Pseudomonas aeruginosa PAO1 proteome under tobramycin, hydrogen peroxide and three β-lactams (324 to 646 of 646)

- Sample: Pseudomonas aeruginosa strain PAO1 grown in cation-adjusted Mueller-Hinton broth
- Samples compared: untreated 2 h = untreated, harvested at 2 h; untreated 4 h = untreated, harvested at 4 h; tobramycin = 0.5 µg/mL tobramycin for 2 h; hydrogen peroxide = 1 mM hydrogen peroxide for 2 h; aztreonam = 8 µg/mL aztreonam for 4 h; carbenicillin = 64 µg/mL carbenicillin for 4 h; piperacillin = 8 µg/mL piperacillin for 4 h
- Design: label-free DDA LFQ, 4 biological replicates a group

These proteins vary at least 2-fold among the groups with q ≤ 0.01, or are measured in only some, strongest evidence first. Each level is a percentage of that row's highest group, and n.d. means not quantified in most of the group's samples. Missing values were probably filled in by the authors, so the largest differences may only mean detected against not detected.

gene,accession,protein,untreated 2 h,untreated 4 h,tobramycin,hydrogen peroxide,aztreonam,carbenicillin,piperacillin
PA0045,Q9I787,Curli production assembly/transport component CsgG,72,93,36,58,92,100,98
PA3347,Q9HYP8,STAS domain-containing protein,35,34,73,100,32,29,37
PA0656,Q9I5R5,Probable HIT family protein,26,33,100,98,21,11,20
PA0047,Q9I785,Lipoprotein,100,18,14,44,27,62,28
PA0329,Q9I6G2,UPF0339 protein PA0329,30,62,78,100,52,32,55
PA5509,Q9HT64,N-formylglutamate amidohydrolase,100,13,38,29,23,23,9
pilH,P43501,Protein PilH,78,100,82,93,55,38,56
mmsA,P28810,Methylmalonate-semialdehyde dehydrogenase [acylating],23,54,100,87,51,46,45
algR,P26275,Positive alginate biosynthesis regulatory protein,36,76,83,95,100,94,92
PA1579,Q9I3D8,Uncharacterized protein PA1579,100,22,93,78,76,54,76
clpB,Q9HVN5,Chaperone protein ClpB,37,46,100,55,46,48,49
PA3728,Q9HXR4,AAA family ATPase,38,55,51,65,69,100,81
fpr,Q9HYK7,Ferredoxin--NADP reductase,66,71,81,100,40,41,41
ackA,Q9I5A4,Acetate kinase,34,94,62,53,90,98,100
rubA1,Q9HTK7,Rubredoxin-1,100,72,17,20,55,24,52
norB,Q59647,Nitric oxide reductase subunit B,12,100,14,13,20,60,48
tusA,Q9I3F3,Sulfur carrier protein TusA,100,23,12,26,9,11,26
PA1340,Q9I404,Glutamate/aspartate import permease protein GltK,28,59,53,51,100,85,99
UPI000188FFEE,UPI000188FFEE,,11,18,100,85,19,14,10
PA0838,Q9I5A2,Glutathione peroxidase,84,72,95,100,61,14,69
ppnP,Q9I3E3,Pyrimidine/purine nucleoside phosphorylase,100,89,84,100,56,37,58
PA5376,Q9HTI8,Probable ATP-binding component of ABC transporter,37,79,18,36,84,90,100
tssC1,Q9I748,Type VI secretion system sheath protein TssC1,22,64,31,44,68,100,77
frr,O82853,Ribosome-recycling factor,100,69,62,62,47,36,48
PA4163,Q9HWL8,Amidase domain-containing protein,69,100,38,46,90,87,93
PA5286,Q9HTR8,YjbQ family protein,80,68,40,17,82,68,100
ppk2,Q9I6Z1,GDP-polyphosphate phosphotransferase,23,100,65,58,50,52,54
pta,Q9I5A5,Phosphate acetyltransferase,32,100,59,60,86,93,95
PA5406,Q9HTF8,Cell division protein ZapB,100,34,34,12,34,31,32
PA5475,Q9HT95,Acetyltransferase PA5475,26,97,43,49,79,79,100
ftsI,G3XD46,"Peptidoglycan D,D-transpeptidase FtsI",34,16,19,28,96,100,80
tsi7,Q9I732,Immune protein Tsi7,31,81,56,68,89,100,93
PA2631,Q9I0K7,Probable acetyl transferase,100,68,78,72,52,30,64
UPI000188FEA1,UPI000188FEA1,,100,46,22,21,54,52,41
PA3352,Q9HYP4,Flagellar protein FlgN,56,100,9,26,44,22,38
senC,Q9I718,SenC,32,74,76,100,43,45,34
htpX,Q9I013,Protease HtpX,73,60,28,72,94,100,84
PA2323,Q9I1F5,Probable glyceraldehyde-3-phosphate dehydrogenase,41,71,38,35,100,95,94
PA3038,Q9HZH0,Probable porin,11,100,41,58,28,49,21
lolA,Q9I0M4,Outer-membrane lipoprotein carrier protein,100,33,70,99,62,48,65
PA3130,Q9HZ94,Acyl-CoA thioesterase,16,55,100,85,54,52,63
bkdA1,Q9I1M2,2-oxoisovalerate dehydrogenase subunit alpha,34,100,73,87,88,97,90
PA5178,Q9HU11,Potassium binding protein Kbp,27,57,73,100,65,77,74
ohr,Q9HZZ3,Organic hydroperoxide resistance protein,55,38,25,100,20,18,13
gcvH1,Q9I136,Glycine cleavage system H protein 1,33,53,58,100,29,20,31
mltG,Q9HZN7,Endolytic murein transglycosylase,42,12,20,40,74,100,82
cysA,Q9I6L0,Sulfate/thiosulfate import ATP-binding protein CysA,36,100,50,68,44,49,46
kdpD,Q9I389,histidine kinase,36,37,34,26,78,100,86
PA3808,Q51384,Uncharacterized protein PA3808,100,41,83,29,37,16,39
PA3031,G3XCW5,Lipoprotein YgdI/YgdR-like SH3-like domain-containing protein,39,84,52,80,97,92,100
PA4179,Q9HWK2,Probable porin,100,10,14,41,22,12,34
PA5507,Q9HT66,Isochorismatase-like domain-containing protein,100,54,55,42,99,88,94
PA4611,Q9HVH9,DUF465 domain-containing protein,26,87,65,100,56,29,53
PA4675,Q9HVC0,Ferric aerobactin receptor,43,38,66,100,32,34,31
oprG,Q9HWW1,Outer membrane protein OprG,32,100,86,75,48,57,60
PA4795,Q9HV13,Uncharacterized protein,100,25,16,81,13,21,17
qor,P43903,Quinone oxidoreductase,41,85,72,74,93,100,93
cyaY,Q9HTS5,Iron-sulfur cluster assembly protein CyaY,100,32,53,63,35,10,20
braG,P21630,High-affinity branched-chain amino acid transport ATP-binding protein BraG,28,100,40,31,71,61,64
astB,O50175,N-succinylarginine dihydrolase,50,81,47,48,100,98,99
PA0833,Q9I5A7,OmpA-like domain-containing protein,47,74,58,60,100,98,98
PA2634,Q9I0K4,Isocitrate lyase,40,45,100,86,53,49,48
pppA,Q9I757,PppA,23,100,17,40,62,99,82
amiE,P11436,Aliphatic amidase,12,23,100,86,18,96,19
PA0534,Q9I602,FAD dependent oxidoreductase domain-containing protein,12,11,100,88,32,44,41
PA3483,Q9HYC6,DUF4349 domain-containing protein,14,52,29,66,57,85,100
PA4129,Q9HWQ2,DUF934 domain-containing protein,21,49,68,100,16,38,33
PA2555,Q9I0S9,Probable AMP-binding enzyme,16,100,23,28,47,38,29
PA2481,Q9I101,Cytochrome c domain-containing protein,100,28,22,13,23,21,27
fdnH,Q9HUZ8,Formate dehydrogenase iron-sulfur subunit,41,94,15,50,97,80,100
PA5108,Q9HU75,Outer membrane protein assembly factor BamE domain-containing protein,38,87,74,100,80,88,90
pctA,G3XD24,Methyl-accepting chemotaxis protein PctA,36,57,69,100,32,32,30
narH,G3XD87,nitrate reductase (quinone),20,100,25,28,67,90,93
sdhE,Q9I5G9,FAD assembly factor SdhE,69,57,90,100,33,30,32
PA5285,Q9HTR9,Transcriptional regulator SutA RNAP-binding domain-containing protein,100,83,40,55,68,63,68
PA0354,Q9I6D9,Uncharacterized protein,100,58,33,32,69,70,69
pilA,P04739,Type IV major pilin protein PilA,54,52,75,100,47,43,44
PA0456,Q9I662,Probable cold-shock protein,100,51,79,72,53,38,52
PA4357,Q9HW44,Transcriptional regulator HTH-type FeoC domain-containing protein,22,100,15,21,33,35,20
PA4505,Q9HVR6,ABC-type dipeptide transporter,25,100,29,23,64,83,64
kdpC,P57686,Potassium-transporting ATPase KdpC subunit,41,25,45,33,91,84,100
oprI,P11221,Major outer membrane lipoprotein,100,89,43,32,79,93,86
nhaP,G3XD29,Na(+)/H(+) antiporter NhaP,89,81,27,48,79,100,84
PA3972,Q9HX44,Probable acyl-CoA dehydrogenase,38,55,100,97,55,57,58
PA4574,Q9HVL0,UPF0114 protein PA4574,96,23,100,75,58,63,31
PA1304,Q9I440,Probable oligopeptidase,100,86,31,43,89,83,78
anvM,Q9HXD2,Anaerobic and virulence modulator AnvM,22,100,16,14,31,32,32
PA5472,Q9HT98,Amino acid abc transporter substrate-binding paat family protein,100,82,41,45,77,74,71
PA3533,Q9HY77,Glutaredoxin,100,82,67,71,54,45,59
nrdJa,Q9HT76,Vitamin B12-dependent ribonucleotide reductase,27,100,66,61,43,50,51
betA,Q9HTJ2,Oxygen-dependent choline dehydrogenase,36,47,28,62,96,98,100
PA4348,Q9HW53,Metallo-beta-lactamase domain-containing protein,20,100,36,29,81,80,74
glpK2,Q51390,Glycerol kinase 2,100,34,20,25,42,47,38
PA3699,Q9HXU1,Probable transcriptional regulator,31,77,39,42,100,73,99
leuC,Q9HZA3,3-isopropylmalate dehydratase large subunit,47,77,33,24,100,95,98
ubiC,Q9HTK1,Probable chorismate pyruvate-lyase,66,100,71,67,43,18,39
ppa,Q9HWZ6,Inorganic pyrophosphatase,100,85,68,48,89,93,88
lpdV,Q9I1L9,Dihydrolipoyl dehydrogenase,41,99,95,97,100,98,96
dgt,Q9I4L1,Probable deoxyguanosinetriphosphate triphosphohydrolase,25,100,86,93,96,97,87
PA0856,Q9I585,DUF2059 domain-containing protein,100,30,70,69,64,55,65
acsA1,Q9I558,Acetyl-coenzyme A synthetase 1,41,100,45,45,77,70,70
gcvP1,Q9I137,Glycine dehydrogenase (decarboxylating) 1,38,64,80,100,53,55,54
PA0462,Q9I656,Retropepsin-like aspartic endopeptidase domain-containing protein,24,26,66,100,17,20,35
ftnA,Q9HWF9,Bacterial ferritin,40,100,57,44,74,69,74
PA2162,Q9I1V3,Probable glycosyl hydrolase,43,34,100,86,35,39,19
PA4352,Q9HW49,UspA domain-containing protein,35,80,67,70,90,98,100
bioF,Q9I617,8-amino-7-oxononanoate synthase,100,61,23,24,15,78,22
PA0128,Q9I704,Protein YjdM,70,100,32,41,47,32,47
PA2651,Q9I0I7,AI-2E family transporter,36,61,27,55,95,100,98
PA3852,Q9HXF4,GST N-terminal domain-containing protein,100,48,25,24,42,54,47
PA5433,Q9HTD3,N-acetyltransferase domain-containing protein,98,99,40,27,100,85,63
PA4632,Q9HVF9,Peptidase M48 domain-containing protein,50,73,45,52,86,100,91
PA1741,Q9I2Z6,GST N-terminal domain-containing protein,100,56,84,74,32,39,29
gntR,Q9I1F6,HTH-type transcriptional regulator GntR,24,60,33,19,100,66,59
PA2666,Q9I0H2,"6-carboxy-5,6,7,8-tetrahydropterin synthase",100,59,22,36,58,76,58
rluB,Q9HZ55,Ribosomal large subunit pseudouridine synthase B,99,46,100,75,49,47,50
tolQ,P50598,Tol-Pal system protein TolQ,54,47,76,100,45,45,44
efp,Q9HZZ2,Elongation factor P,100,71,59,62,50,41,55
PA3539,Q9HY72,UPF0246 protein PA3539,53,54,76,100,50,47,52
PA0950,Q9I508,Arsenate reductase,90,86,100,99,61,46,70
suhB,Q9HXI4,Nus factor SuhB,100,45,48,36,52,51,53
PA3727,Q9HXR5,phospholipase D,20,46,27,53,49,100,71
rpsP,Q9HXP9,Small ribosomal subunit protein bS16,71,35,100,62,41,42,37
rpsU,Q9I5V8,Small ribosomal subunit protein bS21,60,43,100,70,42,36,41
PA4607,Q9HVI2,DUF3015 domain-containing protein,57,70,32,21,84,92,100
cafA,Q9HVU4,Ribonuclease G,28,45,85,99,91,100,87
PA3202,Q9HZ38,YCII-related domain-containing protein,28,42,100,46,37,21,38
liuR,Q9I295,Regulator of liu genes,20,100,67,56,94,93,93
PA0578,Q9I5V9,GatB/YqeY domain-containing protein,81,49,100,48,42,24,35
glsA,Q9I387,Glutaminase,88,58,29,29,93,100,84
PA1170,Q9I4G7,TerC family protein,100,29,19,16,35,25,23
gcvT2,Q9I140,aminomethyltransferase,34,43,60,100,42,36,40
tagJ,Q9I746,Type VI secretion system accessory component TagJ,33,57,32,31,59,100,61
ihfA,Q51472,Integration host factor subunit alpha,34,76,75,83,99,100,94
PA3716,Q9HXS5,WG repeat-containing protein,46,78,41,57,76,100,84
PA3675,Q9HXW5,DUF4197 domain-containing protein,100,46,53,63,57,37,58
PA2529,Q9I0V4,TldD/PmbA family protein,38,59,16,41,88,86,100
PA0167,Q9I6W5,Probable transcriptional regulator,25,100,23,35,85,75,72
PA4489,Q9HVT2,Alpha-2-macroglobulin homolog,37,79,48,67,73,100,81
PA0586,Q9I5V1,SpoVR family protein,24,54,94,100,53,61,53
PA4786,Q9HV22,Probable short-chain dehydrogenase,18,60,78,87,95,100,90
PA2552,Q9I0T2,3-sulfinopropanoyl-CoA desulfinase,32,100,87,80,71,74,75
PA1768,Q9I2X1,Retropepsin-like aspartic endopeptidase domain-containing protein,100,38,79,79,51,56,51
PA3427,Q9HYH8,Probable short-chain dehydrogenase,29,86,29,41,66,100,78
davT,Q9I6M4,5-aminovalerate aminotransferase DavT,62,49,77,71,100,84,93
PA2854,Q9HZZ0,"L,D-TPase catalytic domain-containing protein",100,39,64,73,46,54,58
xpt,Q9HTQ6,Xanthine phosphoribosyltransferase,100,63,34,33,68,54,52
PA5232,Q9HTV8,Multidrug resistance protein MdtA-like alpha-helical hairpin domain-containing protein,31,100,57,71,67,76,79
PA5153,Q9HU31,Amino acid (Lysine/arginine/ornithine/histidine/octopine) ABC transporter periplasmic binding protein,70,24,73,100,82,45,86
PA0735,Q9I5J4,DUF4824 family protein,26,17,40,24,44,100,92
PA1076,Q9I4Q3,Acetyl-CoA carboxylase alpha subunit,54,100,84,97,63,37,69
PA5309,Q9HTP5,Probable oxidoreductase,52,58,29,66,100,98,91
PA4642,Q9HVF0,Aminopeptidase,73,100,49,50,71,57,74
fliD,Q9K3C5,B-type flagellar hook-associated protein 2,77,100,25,49,92,93,100
PA4842,Q9HUW8,DUF2333 family protein,43,67,77,100,79,81,75
PA5152,Q9HU32,Probable ATP-binding component of ABC transporter,49,94,59,33,100,91,82
pilY1,Q9HVM8,Type IV pilus biogenesis factor PilY1,61,74,51,100,41,44,42
rpsQ,Q9HWE4,Small ribosomal subunit protein uS17,89,47,100,62,50,52,50
kdpA,P57683,Potassium-transporting ATPase potassium-binding subunit,60,37,36,43,85,85,100
PA3819,Q9HXI3,Glycine zipper 2TM domain-containing protein,44,63,57,96,100,91,100
cysT,Q9I6K8,Sulfate transport system permease protein CysT,35,100,42,75,39,42,40
PA0744,Q9I5I5,3-hydroxyisobutyryl-CoA hydrolase,38,98,89,92,93,100,100
PA3950,Q9HX66,DEAD-box ATP-dependent RNA helicase RhpA,95,89,70,23,100,78,93
PA1746,Q9I2Z1,Macro domain-containing protein,38,75,89,100,73,62,68
bioB,Q9I618,Biotin synthase,100,57,60,52,43,40,37
PA5113,Q9HU71,DUF3999 domain-containing protein,45,41,40,30,53,100,68
PA3641,Q9HXZ0,Probable amino acid permease,100,50,61,45,60,62,60
PA0070,Q9I762,Glycine zipper domain-containing protein,32,60,40,58,75,100,80
PA4180,Q9HWK1,Probable acetolactate synthase large subunit,38,81,61,57,100,93,95
ppiC2,Q9HWK5,Peptidyl-prolyl cis-trans isomerase C,100,85,64,65,50,28,50
ccoQ2,E1JGJ7,"Cytochrome c oxidase, cbb3-type, CcoQ subunit",45,100,36,55,60,73,67
selA,Q9HV01,L-seryl-tRNA(Sec) selenium transferase,34,79,62,70,83,93,100
PA3664,Q9HXX5,ArsC family reductase,93,76,100,89,60,43,54
tssF1,Q9I744,Type VI secretion system component TssF1,32,50,24,29,50,100,45
pilP,G3XCX7,Type IV pilus inner membrane component PilP,43,57,100,95,48,44,43
PA5210,Q9HTY0,Probable secretion pathway ATPase,40,83,80,100,43,41,39
pslD,Q9I1N5,PslD,60,48,62,56,96,100,91
sctF,P95434,Type 3 secretion system needle filament protein,100,24,31,35,21,26,21
braF,P21629,High-affinity branched-chain amino acid transport ATP-binding protein BraF,38,100,44,60,54,67,62
PA3729,Q9HXR3,Flotillin family protein,30,50,60,82,68,100,78
mqo1,Q9HYF4,Probable malate:quinone oxidoreductase 1,100,39,57,66,58,56,54
PA5061,Q9HUC2,Poly(3-hydroxyalkanoate) granule-associated protein PhaI,21,21,100,89,30,22,32
PA3836,Q9HXG8,ABC transporter substrate-binding protein,100,32,60,75,91,56,97
PA4491,Q9HVT0,DUF2138 domain-containing protein,45,76,56,64,70,100,74
ohrR,Q9HZZ4,OhrR,41,22,100,79,30,25,26
dksA,G3XD14,RNA polymerase-binding transcription factor DksA,100,89,47,43,81,68,85
rpsS,Q9HWD9,Small ribosomal subunit protein uS19,87,54,100,45,66,59,62
PA4486,Q9HVT5,Carboxymuconolactone decarboxylase-like domain-containing protein,21,87,100,85,45,60,65
pilG,P46384,Protein PilG,95,100,76,94,71,48,71
PA4787,Q9HV21,Probable transcriptional regulator,22,67,34,47,100,83,94
PA1641,Q9I384,Lipoprotein,33,43,88,100,51,48,50
PA3615,Q9HY11,AMP nucleosidase,43,66,77,77,96,100,99
PA0039,Q9I793,DUF1161 domain-containing protein,51,43,97,100,66,65,76
PA3726,Q9HXR6,YaeQ family protein,100,47,36,47,29,27,40
PA2817,Q9I026,Dehydrogenase,100,62,46,37,55,53,59
pslE,Q9I1N4,PslE,50,53,50,63,83,100,83
gcd,Q9I1I5,Glucose dehydrogenase,100,54,45,96,68,87,71
hutU,Q9HU83,Urocanate hydratase,27,32,100,98,91,59,77
queC,Q9I4Z2,7-cyano-7-deazaguanine synthase,100,32,61,47,33,33,25
aspP,Q9HUJ4,ADP-ribose pyrophosphatase,74,97,62,46,95,100,96
PA4615,Q9HVH6,ferredoxin--NADP(+) reductase,73,57,90,100,46,49,51
rpsD,O52759,Small ribosomal subunit protein uS4,93,49,100,66,53,59,58
PA1769,Q9I2X0,Putative phosphoenolpyruvate synthase regulatory protein,49,44,100,75,45,42,48
cpdA,Q9HUJ6,"Cyclic AMP (cAMP) Phosphodiesterase, CpdA",100,71,56,29,68,57,73
PA0919,Q9I538,Bacterial virulence domain-containing protein,35,85,86,81,95,100,92
metY,Q9HUE4,Homocysteine synthase,32,100,56,71,72,82,70
dnaJ,Q9HV44,Chaperone protein DnaJ,48,45,100,49,46,48,43
acpP1,O54439,Acyl carrier protein 1,100,86,73,80,49,42,53
cmpX,G3XCV6,,72,49,100,76,56,47,52
rnhA,Q9I2S9,Ribonuclease HI,49,25,100,89,35,26,36
apaG,Q9I5U6,Protein ApaG,100,92,84,80,60,34,52
PA5138,Q9HU46,Solute-binding protein family 3/N-terminal domain-containing protein,93,50,100,79,38,22,40
rplJ,Q9HWC7,Large ribosomal subunit protein uL10,100,60,78,43,69,66,73
dhcA,Q9I2B0,3-oxoadipate CoA-transferase,41,98,84,100,91,78,82
cysP,Q9I3L9,Thiosulfate-binding protein,100,37,70,100,57,26,66
rplU,Q9HVL6,Large ribosomal subunit protein bL21,87,49,100,59,56,56,57
PA0943,Q9I515,Dehydrogenase,100,48,51,56,49,38,45
PA0165,Q9I6W7,Nucleoside-binding outer membrane protein,100,36,47,50,50,41,44
PA1675,Q9I350,Smr domain-containing protein,86,33,100,78,52,62,44
braC,P21175,"Leucine-, isoleucine-, valine-, threonine-, and alanine-binding protein",100,36,82,98,63,41,65
PA1023,Q9I4V1,Probable short-chain dehydrogenase,26,99,66,64,92,100,90
PA0754,Q9I5H5,Tripartite tricarboxylate transporter substrate binding protein,100,25,41,47,63,37,62
pal,Q9I4Z4,Peptidoglycan-associated lipoprotein,59,57,100,98,48,50,50
mgtE,Q9I544,Magnesium transporter MgtE,100,45,69,73,90,88,79
PA4645,Q9HVE7,Probable purine/pyrimidine phosphoribosyl transferase,100,56,55,48,58,55,56
pilW,G3XD15,Type 4 fimbrial biogenesis protein PilW,38,94,62,100,46,49,42
PA3356,Q9HYP0,GS catalytic domain-containing protein,38,63,74,69,100,94,94
cysW,Q9I6K9,Sulfate transport system permease protein CysW,39,100,52,63,39,32,40
PA1807,Q9I2T7,ABC-type dipeptide transporter,35,72,33,67,93,100,90
PA1789,Q9I2V3,UspA domain-containing protein,40,100,76,87,91,82,94
adhA,Q9HTD9,alcohol dehydrogenase,40,76,84,80,100,89,88
PA3768,Q9HXM7,Probable metallo-oxidoreductase,42,45,63,100,37,39,49
secG,Q9HV52,Protein-export membrane protein SecG,100,75,58,50,77,82,83
PA0360,Q9I6D4,Sel1 repeat family protein,78,77,25,46,76,100,76
PA3896,Q9HXB7,Probable 2-hydroxyacid dehydrogenase,55,75,38,46,100,65,97
htpG,Q9I3C5,Chaperone protein HtpG,44,54,100,44,52,56,55
hslU,Q9HUC5,ATP-dependent protease ATPase subunit HslU,42,43,100,40,50,49,50
PA4317,Q9HW84,Transmembrane protein,42,70,37,49,66,100,84
hflC,Q9HUM3,Protein HflC,48,54,87,100,71,69,69
PA1571,Q9I3E6,Multifunctional fatty acid oxidation complex subunit alpha,52,100,30,42,75,73,74
PA5027,Q9HUE2,UspA domain-containing protein,29,69,32,27,80,77,100
PA3934,Q9HX82,"Oligopeptide transporter, OPT family",30,92,76,100,71,58,64
atoB,Q9I2A8,Acetyl-CoA acetyltransferase,48,96,87,88,100,96,96
pslB,Q9I1N7,Alginate biosynthesis protein AlgA,49,55,78,67,95,100,94
arcD,P18275,Arginine/ornithine antiporter,49,100,42,27,88,92,87
PA3731,Q9HXR1,PspA/IM30 family protein,39,59,73,96,85,100,92
PA3632,Q9HXZ8,UPF0033 domain-containing protein,100,82,54,52,53,34,52
rpmC,Q9HWE3,Large ribosomal subunit protein uL29,100,42,76,39,45,50,47
hupA,Q9HTL0,DNA-binding protein HU-alpha,37,100,46,40,78,81,73
fumC1,Q9I587,Fumarate hydratase class II 1,46,76,89,88,96,95,100
PA0460,Q9I658,DUF2780 domain-containing protein,55,38,70,78,95,62,100
PA1623,Q9I399,Glutathione S-transferase,42,93,79,84,94,87,100
rplT,Q9I0A2,Large ribosomal subunit protein bL20,100,48,71,46,48,56,48
PA3225,Q9HZ15,Probable transcriptional regulator,40,60,100,69,79,81,77
gcvH2,Q9HTX6,Glycine cleavage system H protein 2,89,100,76,82,39,43,57
phoP,Q9I4F9,Two-component response regulator PhoP,33,45,100,61,53,44,51
PA2843,Q9I000,Phospho-2-dehydro-3-deoxyheptonate aldolase,46,58,45,100,51,44,41
fadB,Q9HZJ2,Fatty acid oxidation complex subunit alpha,49,66,100,83,72,73,69
PA3730,Q9HXR2,DUF1449 family protein,34,45,61,96,68,100,75
PA0040,Q9I792,POTRA domain-containing protein,46,61,34,55,60,100,68
ccoN2,Q9I3G0,cytochrome-c oxidase,37,100,47,37,79,78,73
PA1228,Q9I4B0,Uncharacterized protein,100,38,40,43,44,36,43
pxpA2,Q9I203,5-oxoprolinase subunit A 2,40,100,70,50,64,80,64
PA3723,Q9HXR8,Probable FMN oxidoreductase,35,40,74,100,63,58,49
rpsL,Q9HWD0,Small ribosomal subunit protein uS12,90,56,100,73,59,57,49
phhB,P43335,Pterin-4-alpha-carbinolamine dehydratase,42,100,62,71,68,50,69
moeB,Q9HVC9,Molybdopterin-synthase adenylyltransferase,75,47,99,100,62,59,55
rpmE,Q9HUD0,Large ribosomal subunit protein bL31,100,75,61,46,78,75,78
hemF,P43898,Oxygen-dependent coproporphyrinogen-III oxidase,52,100,49,47,68,70,77
acnA,Q9I3F5,Aconitate hydratase A,45,61,79,100,87,82,89
PA1551,Q9I3G6,Probable ferredoxin,33,100,84,74,49,57,53
PA4621,Q9HVH0,Probable oxidoreductase,100,41,65,53,40,47,43
rpsC,Q9HWE1,Small ribosomal subunit protein uS3,100,65,79,50,70,74,70
mnmG,Q9HT09,tRNA uridine 5-carboxymethylaminomethyl modification enzyme MnmG,100,45,81,64,33,44,43
zwf,O68282,Glucose-6-phosphate 1-dehydrogenase,47,41,77,62,100,90,93
PA1597,Q9I3C4,Dienelactone hydrolase domain-containing protein,57,86,100,71,58,49,60
rplB,Q9HWD8,Large ribosomal subunit protein uL2,100,57,77,48,60,63,57
PA3458,Q9HYE8,Probable transcriptional regulator,38,100,75,55,73,83,83
cmk,Q9HZ70,Cytidylate kinase,100,81,61,56,52,37,49
PA4487,Q9HVT4,DUF2135 domain-containing protein,33,70,53,83,64,100,58
PA1652,Q9I373,Transmembrane protein,33,88,72,100,95,95,89
PA2581,Q9I0Q5,Lipoprotein,48,55,41,45,78,100,80
hslV,Q9HUC6,ATP-dependent protease subunit HslV,40,41,100,35,42,43,43
aer,Q9I3F6,Methyl-accepting chemotaxis protein Aer,46,100,63,63,70,71,73
tssM1,Q9I755,Type VI secretion system component TssM1,42,60,47,67,66,100,80
PA4390,Q9HW14,Peptide chain release factor RF-3,100,40,67,79,57,64,60
PA0446,Q9I672,CoA transferase,69,45,98,91,100,93,100
PA0068,Q9I764,Uncharacterized protein,93,88,47,56,100,76,93
PA3628,Q9HY02,S-formylglutathione hydrolase,44,66,100,91,84,82,83
PA0328,Q9I6G3,Autotransporter domain-containing protein,39,100,90,86,53,88,79
PA1828,Q9I2R7,Probable short-chain dehydrogenase,49,76,92,71,100,91,89
rsmB,Q9I7A9,Ribosomal RNA small subunit methyltransferase B,100,59,43,49,72,59,56
hemH,Q9HVD7,Ferrochelatase,49,63,40,100,63,62,57
PA4387,Q9HW17,Membrane protein FxsA,42,57,100,66,71,68,72
gacA,Q51373,Response regulator GacA,38,52,96,100,53,48,53
PA1159,Q9I4H8,Probable cold-shock protein,55,100,45,47,77,70,77
nusB,Q9HWX6,Transcription antitermination protein NusB,100,68,90,72,57,50,63
mtnC,Q9I340,Enolase-phosphatase E1,100,89,58,38,65,54,64
PA0793,Q9I5E5,2-methylaconitate cis-trans isomerase PrpF,63,85,39,69,100,95,98
PA3214,Q9HZ26,ABC-type transport auxiliary lipoprotein component domain-containing protein,39,72,80,88,94,100,95
PA3614,Q9HY12,MBL fold metallo-hydrolase,50,82,77,75,94,95,100
PA1752,Q9I2Y5,2-dehydropantoate 2-reductase,45,59,97,100,97,94,81
pncB1,Q9HUP4,Nicotinate phosphoribosyltransferase 1,48,95,50,60,92,100,93
mucA,P38107,Sigma factor AlgU negative regulatory protein,83,100,48,75,90,97,98
PA5305,Q9HTP9,DUF1318 domain-containing protein,65,52,47,55,100,74,96
PA5521,Q9HT52,Probable short-chain dehydrogenase,48,75,86,82,97,100,99
pctB,Q9HW91,Methyl-accepting chemotaxis protein PctB,72,82,94,100,45,57,51
mliC,Q9I574,Membrane-bound lysozyme inhibitor of C-type lysozyme,48,72,78,100,73,78,79
hisF1,Q9HU44,Imidazole glycerol phosphate synthase subunit hisF1,100,79,57,46,71,76,78
rplR,Q9HWF1,Large ribosomal subunit protein uL18,93,50,100,61,51,51,50
speD,Q9I5R7,S-adenosylmethionine decarboxylase proenzyme,100,50,69,50,51,49,56
PA0055,Q9I777,DUF1993 domain-containing protein,46,75,62,55,100,88,94
fabI,Q9ZFE4,Enoyl-[acyl-carrier-protein] reductase [NADH] FabI,47,77,69,70,84,94,100
PA1550,Q9I3G7,FixH family protein,47,96,91,100,53,68,57
mnmC,Q9HYF0,tRNA 5-methylaminomethyl-2-thiouridine biosynthesis bifunctional protein MnmC,80,100,80,77,45,77,52
opdC,Q9I6X0,Histidine porin OpdC,100,48,44,58,59,63,56
PA5459,Q9HTB1,Methyltransferase type 11 domain-containing protein,51,100,47,54,82,96,90
rpmF,Q9HZN4,Large ribosomal subunit protein bL32,100,53,89,45,64,73,63
hscB,Q9HXJ1,Co-chaperone protein HscB homolog,100,64,62,57,58,47,50
wbpE,Q9HZ76,UDP-2-acetamido-2-deoxy-3-oxo-D-glucuronate aminotransferase,69,100,48,70,99,88,94
PA3123,Q9HZA1,RidA family protein,49,81,100,84,69,64,68
prmA,Q9HUW3,Ribosomal protein L11 methyltransferase,100,65,65,49,81,75,80
PA2540,Q9I0U4,Bifunctional alpha/beta hydrolase/class I SAM-dependent methyltransferase,58,49,57,57,68,100,72